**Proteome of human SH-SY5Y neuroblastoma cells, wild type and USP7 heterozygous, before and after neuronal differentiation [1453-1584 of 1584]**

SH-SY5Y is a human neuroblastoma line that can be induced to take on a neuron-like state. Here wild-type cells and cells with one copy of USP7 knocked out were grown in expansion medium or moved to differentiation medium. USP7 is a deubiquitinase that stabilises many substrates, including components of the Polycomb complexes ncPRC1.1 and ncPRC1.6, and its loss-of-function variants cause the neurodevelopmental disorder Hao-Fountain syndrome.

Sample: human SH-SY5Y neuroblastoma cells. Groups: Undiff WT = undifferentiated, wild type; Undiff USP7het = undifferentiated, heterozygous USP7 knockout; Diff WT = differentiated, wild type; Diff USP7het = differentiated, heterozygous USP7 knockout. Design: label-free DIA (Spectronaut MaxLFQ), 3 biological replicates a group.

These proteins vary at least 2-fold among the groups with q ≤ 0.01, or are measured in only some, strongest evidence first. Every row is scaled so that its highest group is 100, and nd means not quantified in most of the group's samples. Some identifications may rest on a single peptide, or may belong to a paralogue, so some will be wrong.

RPS6KA1: Undiff WT = 66, Undiff USP7het = 100, Diff WT = 42, Diff USP7het = 51; GOLM2: Undiff WT = 38, Undiff USP7het = 52, Diff WT = 89, Diff USP7het = 100; NPC2: Undiff WT = 43, Undiff USP7het = 60, Diff WT = 86, Diff USP7het = 100; CNOT4: Undiff WT = 51, Undiff USP7het = 49, Diff WT = 85, Diff USP7het = 100; SLC37A4: Undiff WT = 52, Undiff USP7het = 100, Diff WT = 37, Diff USP7het = 77; PACC1: Undiff WT = 37, Undiff USP7het = 62, Diff WT = 100, Diff USP7het = 100; ZC3H7B: Undiff WT = 41, Undiff USP7het = 60, Diff WT = 77, Diff USP7het = 100; PANK2: Undiff WT = 44, Undiff USP7het = 55, Diff WT = 65, Diff USP7het = 100; GCSH: Undiff WT = 47, Undiff USP7het = 62, Diff WT = 67, Diff USP7het = 100; TSPAN3: Undiff WT = 36, Undiff USP7het = 58, Diff WT = 100, Diff USP7het = 62; SNRNP27: Undiff WT = 58, Undiff USP7het = 48, Diff WT = 100, Diff USP7het = 87; SLC19A1: Undiff WT = 100, Undiff USP7het = 96, Diff WT = 50, Diff USP7het = nd; FBLIM1: Undiff WT = 45, Undiff USP7het = 51, Diff WT = 44, Diff USP7het = 100; MAPK12: Undiff WT = nd, Undiff USP7het = nd, Diff WT = 46, Diff USP7het = 100.
ACAA1: Undiff WT = 46, Undiff USP7het = 71, Diff WT = 71, Diff USP7het = 100; BRD9: Undiff WT = 36, Undiff USP7het = 41, Diff WT = 100, Diff USP7het = 65; MVK: Undiff WT = 42, Undiff USP7het = 58, Diff WT = 69, Diff USP7het = 100; CYTH3: Undiff WT = 62, Undiff USP7het = 49, Diff WT = 100, Diff USP7het = 94; NAA20: Undiff WT = 100, Undiff USP7het = 81, Diff WT = 53, Diff USP7het = 41; ABHD16A: Undiff WT = 48, Undiff USP7het = 50, Diff WT = 100, Diff USP7het = 84; PRR14: Undiff WT = 49, Undiff USP7het = 100, Diff WT = nd, Diff USP7het = nd; ANAPC16: Undiff WT = 45, Undiff USP7het = nd, Diff WT = 39, Diff USP7het = 100; XXYLT1: Undiff WT = 75, Undiff USP7het = 100, Diff WT = 44, Diff USP7het = 65; LDB1: Undiff WT = 50, Undiff USP7het = 47, Diff WT = 82, Diff USP7het = 100; PAK1IP1: Undiff WT = 95, Undiff USP7het = 100, Diff WT = 50, Diff USP7het = 69; ABL2: Undiff WT = 45, Undiff USP7het = 52, Diff WT = 79, Diff USP7het = 100; DPP8: Undiff WT = 44, Undiff USP7het = 100, Diff WT = nd, Diff USP7het = nd; UBXN4: Undiff WT = 45, Undiff USP7het = 67, Diff WT = 82, Diff USP7het = 100.
ACBD5: Undiff WT = 68, Undiff USP7het = 100, Diff WT = 48, Diff USP7het = 50; ATP6V1G1: Undiff WT = 40, Undiff USP7het = 59, Diff WT = 100, Diff USP7het = 88; RMDN3: Undiff WT = 43, Undiff USP7het = 45, Diff WT = 56, Diff USP7het = 100; USP16: Undiff WT = 92, Undiff USP7het = 100, Diff WT = 53, Diff USP7het = 41; C18orf32: Undiff WT = 64, Undiff USP7het = 48, Diff WT = 87, Diff USP7het = 100; MTIF2: Undiff WT = 41, Undiff USP7het = 57, Diff WT = 78, Diff USP7het = 100; NFASC: Undiff WT = nd, Undiff USP7het = nd, Diff WT = 100, Diff USP7het = 42; GMPR2: Undiff WT = 94, Undiff USP7het = 100, Diff WT = 47, Diff USP7het = 61; WDR74: Undiff WT = 88, Undiff USP7het = 100, Diff WT = 51, Diff USP7het = 46; DAGLB: Undiff WT = 38, Undiff USP7het = 95, Diff WT = 63, Diff USP7het = 100; TIMM29: Undiff WT = nd, Undiff USP7het = 41, Diff WT = 65, Diff USP7het = 100; DSCAML1: Undiff WT = 100, Undiff USP7het = 85, Diff WT = 38, Diff USP7het = 63; CPXM1: Undiff WT = 40, Undiff USP7het = 43, Diff WT = 100, Diff USP7het = 72; VMA22: Undiff WT = 49, Undiff USP7het = 78, Diff WT = 89, Diff USP7het = 100.
EMC10: Undiff WT = 56, Undiff USP7het = 48, Diff WT = 100, Diff USP7het = 86; UNC5B: Undiff WT = 100, Undiff USP7het = 40, Diff WT = nd, Diff USP7het = nd; ZNF385A: Undiff WT = 46, Undiff USP7het = nd, Diff WT = 96, Diff USP7het = 100; CCDC90B: Undiff WT = 64, Undiff USP7het = 45, Diff WT = 72, Diff USP7het = 100; TONSL: Undiff WT = 97, Undiff USP7het = 100, Diff WT = 45, Diff USP7het = 48; NAA16: Undiff WT = 100, Undiff USP7het = 94, Diff WT = 40, Diff USP7het = 89; NDE1: Undiff WT = 99, Undiff USP7het = 100, Diff WT = 63, Diff USP7het = 46; DPY19L3: Undiff WT = 80, Undiff USP7het = 100, Diff WT = 40, Diff USP7het = 56; PDIA5: Undiff WT = 89, Undiff USP7het = 100, Diff WT = 60, Diff USP7het = 46; TECPR1: Undiff WT = 40, Undiff USP7het = 52, Diff WT = 82, Diff USP7het = 100; IMP3: Undiff WT = 84, Undiff USP7het = 100, Diff WT = 42, Diff USP7het = 68; SFXN2: Undiff WT = 100, Undiff USP7het = 81, Diff WT = 46, Diff USP7het = 50; PAM: Undiff WT = 43, Undiff USP7het = 100, Diff WT = 96, Diff USP7het = 87; EFNB3: Undiff WT = 50, Undiff USP7het = 56, Diff WT = 92, Diff USP7het = 100.
CDH11: Undiff WT = 84, Undiff USP7het = 100, Diff WT = 43, Diff USP7het = nd; CCDC83: Undiff WT = 47, Undiff USP7het = nd, Diff WT = 99, Diff USP7het = 100; TRIOBP: Undiff WT = 47, Undiff USP7het = 58, Diff WT = 100, Diff USP7het = 83; SH3BP4: Undiff WT = nd, Undiff USP7het = 100, Diff WT = 45, Diff USP7het = 42; FDFT1: Undiff WT = 72, Undiff USP7het = 100, Diff WT = 82, Diff USP7het = 46; NT5DC3: Undiff WT = 97, Undiff USP7het = 100, Diff WT = nd, Diff USP7het = 45; TTC5: Undiff WT = 44, Undiff USP7het = 40, Diff WT = 100, Diff USP7het = 53; WDR55: Undiff WT = 80, Undiff USP7het = 100, Diff WT = 56, Diff USP7het = 44; CD58: Undiff WT = 61, Undiff USP7het = 100, Diff WT = 47, Diff USP7het = 70; RASA4: Undiff WT = 61, Undiff USP7het = 100, Diff WT = 45, Diff USP7het = nd; PNPLA6: Undiff WT = 49, Undiff USP7het = 66, Diff WT = 94, Diff USP7het = 100; PIGU: Undiff WT = 100, Undiff USP7het = 99, Diff WT = 47, Diff USP7het = 69; TMEM115: Undiff WT = 100, Undiff USP7het = 100, Diff WT = 47, Diff USP7het = nd; FEZ2: Undiff WT = 70, Undiff USP7het = 100, Diff WT = 44, Diff USP7het = 41.
DHRS7B: Undiff WT = 83, Undiff USP7het = 83, Diff WT = 43, Diff USP7het = 100; SYT4: Undiff WT = 41, Undiff USP7het = 100, Diff WT = nd, Diff USP7het = nd; COQ8B: Undiff WT = 88, Undiff USP7het = 100, Diff WT = 42, Diff USP7het = nd; RAI1: Undiff WT = 65, Undiff USP7het = 49, Diff WT = 79, Diff USP7het = 100; INTS12: Undiff WT = 56, Undiff USP7het = 50, Diff WT = 100, Diff USP7het = 83; DYNC2H1: Undiff WT = 75, Undiff USP7het = 100, Diff WT = 47, Diff USP7het = 55; CHGB: Undiff WT = nd, Undiff USP7het = nd, Diff WT = 100, Diff USP7het = 59; H2AC4/H2AC11/H2AC7/…: Undiff WT = 46, Undiff USP7het = 48, Diff WT = 100, Diff USP7het = 64; PIP5K1B: Undiff WT = 80, Undiff USP7het = 100, Diff WT = 42, Diff USP7het = 54; DOCK6: Undiff WT = 94, Undiff USP7het = 100, Diff WT = 46, Diff USP7het = 75; ATAD2B: Undiff WT = 52, Undiff USP7het = 43, Diff WT = 63, Diff USP7het = 100; ATP5F1E/ATP5F1EP2: Undiff WT = 51, Undiff USP7het = 47, Diff WT = 75, Diff USP7het = 100; LMAN2L: Undiff WT = 69, Undiff USP7het = 71, Diff WT = 100, Diff USP7het = 46; POLE4: Undiff WT = 45, Undiff USP7het = 90, Diff WT = nd, Diff USP7het = 100.
SQSTM1: Undiff WT = 89, Undiff USP7het = 100, Diff WT = 56, Diff USP7het = 49; CD81: Undiff WT = 48, Undiff USP7het = 100, Diff WT = 53, Diff USP7het = 71; SMOC1: Undiff WT = nd, Undiff USP7het = nd, Diff WT = 48, Diff USP7het = 100; MAPDA: Undiff WT = 57, Undiff USP7het = 48, Diff WT = 43, Diff USP7het = 100; RIMOC1: Undiff WT = 66, Undiff USP7het = 47, Diff WT = 67, Diff USP7het = 100; POMGNT2: Undiff WT = 45, Undiff USP7het = nd, Diff WT = 100, Diff USP7het = 95; IKBKB: Undiff WT = 66, Undiff USP7het = 84, Diff WT = 45, Diff USP7het = 100; ITGB5: Undiff WT = nd, Undiff USP7het = nd, Diff WT = 44, Diff USP7het = 100; TARBP2: Undiff WT = 45, Undiff USP7het = 46, Diff WT = 62, Diff USP7het = 100; SMCR8: Undiff WT = 46, Undiff USP7het = 63, Diff WT = 100, Diff USP7het = 92; ITGA6: Undiff WT = nd, Undiff USP7het = 73, Diff WT = 49, Diff USP7het = 100; ODR4: Undiff WT = 49, Undiff USP7het = 65, Diff WT = 53, Diff USP7het = 100; PTPRE: Undiff WT = 44, Undiff USP7het = 100, Diff WT = nd, Diff USP7het = nd; RFLNB: Undiff WT = 63, Undiff USP7het = 54, Diff WT = 48, Diff USP7het = 100.
PRKD2: Undiff WT = 47, Undiff USP7het = 65, Diff WT = 92, Diff USP7het = 100; TIMM8A: Undiff WT = 100, Undiff USP7het = 93, Diff WT = 75, Diff USP7het = 46; CLCN7: Undiff WT = 66, Undiff USP7het = 100, Diff WT = 47, Diff USP7het = 85; PLEKHM2: Undiff WT = 47, Undiff USP7het = 91, Diff WT = 80, Diff USP7het = 100; RPP25: Undiff WT = 100, Undiff USP7het = 83, Diff WT = 45, Diff USP7het = 55; TOMM20: Undiff WT = 85, Undiff USP7het = 100, Diff WT = 47, Diff USP7het = nd; DNAJA4: Undiff WT = 100, Undiff USP7het = 88, Diff WT = nd, Diff USP7het = 50; SMAP2: Undiff WT = 46, Undiff USP7het = nd, Diff WT = 100, Diff USP7het = 59; RALBP1: Undiff WT = 49, Undiff USP7het = 64, Diff WT = 62, Diff USP7het = 100; RAB24: Undiff WT = 49, Undiff USP7het = 69, Diff WT = 71, Diff USP7het = 100; CYP26B1: Undiff WT = nd, Undiff USP7het = nd, Diff WT = 100, Diff USP7het = 65; WASF1: Undiff WT = nd, Undiff USP7het = 46, Diff WT = 97, Diff USP7het = 100; MIPEP: Undiff WT = 62, Undiff USP7het = 100, Diff WT = 47, Diff USP7het = 61; GTPBP3: Undiff WT = 51, Undiff USP7het = 49, Diff WT = 100, Diff USP7het = 87.
CCNA2: Undiff WT = 80, Undiff USP7het = 100, Diff WT = 50, Diff USP7het = 64; TMA16: Undiff WT = 73, Undiff USP7het = 100, Diff WT = 49, Diff USP7het = 56; RHBDD2: Undiff WT = 49, Undiff USP7het = 65, Diff WT = 94, Diff USP7het = 100; LLPH: Undiff WT = 66, Undiff USP7het = 49, Diff WT = 86, Diff USP7het = 100; PWWP3A: Undiff WT = 49, Undiff USP7het = 57, Diff WT = 79, Diff USP7het = 100; NKAP: Undiff WT = 54, Undiff USP7het = 49, Diff WT = 88, Diff USP7het = 100; STX1A: Undiff WT = nd, Undiff USP7het = nd, Diff WT = 100, Diff USP7het = 57; TGM2: Undiff WT = nd, Undiff USP7het = nd, Diff WT = 66, Diff USP7het = 100; MTCL3: Undiff WT = nd, Undiff USP7het = nd, Diff WT = 100, Diff USP7het = 75; SGSH: Undiff WT = nd, Undiff USP7het = nd, Diff WT = 87, Diff USP7het = 100; FAH: Undiff WT = nd, Undiff USP7het = nd, Diff WT = 89, Diff USP7het = 100; NPTX2: Undiff WT = nd, Undiff USP7het = nd, Diff WT = 100, Diff USP7het = 74; ITGAD: Undiff WT = 79, Undiff USP7het = 100, Diff WT = nd, Diff USP7het = nd; FTL: Undiff WT = nd, Undiff USP7het = nd, Diff WT = 100, Diff USP7het = 91.
TIMP3: Undiff WT = nd, Undiff USP7het = nd, Diff WT = 88, Diff USP7het = 100; DACH1: Undiff WT = nd, Undiff USP7het = nd, Diff WT = 100, Diff USP7het = 92; ASS1: Undiff WT = nd, Undiff USP7het = nd, Diff WT = 98, Diff USP7het = 100; INS-IGF2/INS: Undiff WT = nd, Undiff USP7het = nd, Diff WT = 98, Diff USP7het = 100; SPIN2A/SPIN2B: Undiff WT = 100, Undiff USP7het = nd, Diff WT = 99, Diff USP7het = 100; HID1: Undiff WT = nd, Undiff USP7het = nd, Diff WT = 99, Diff USP7het = 100.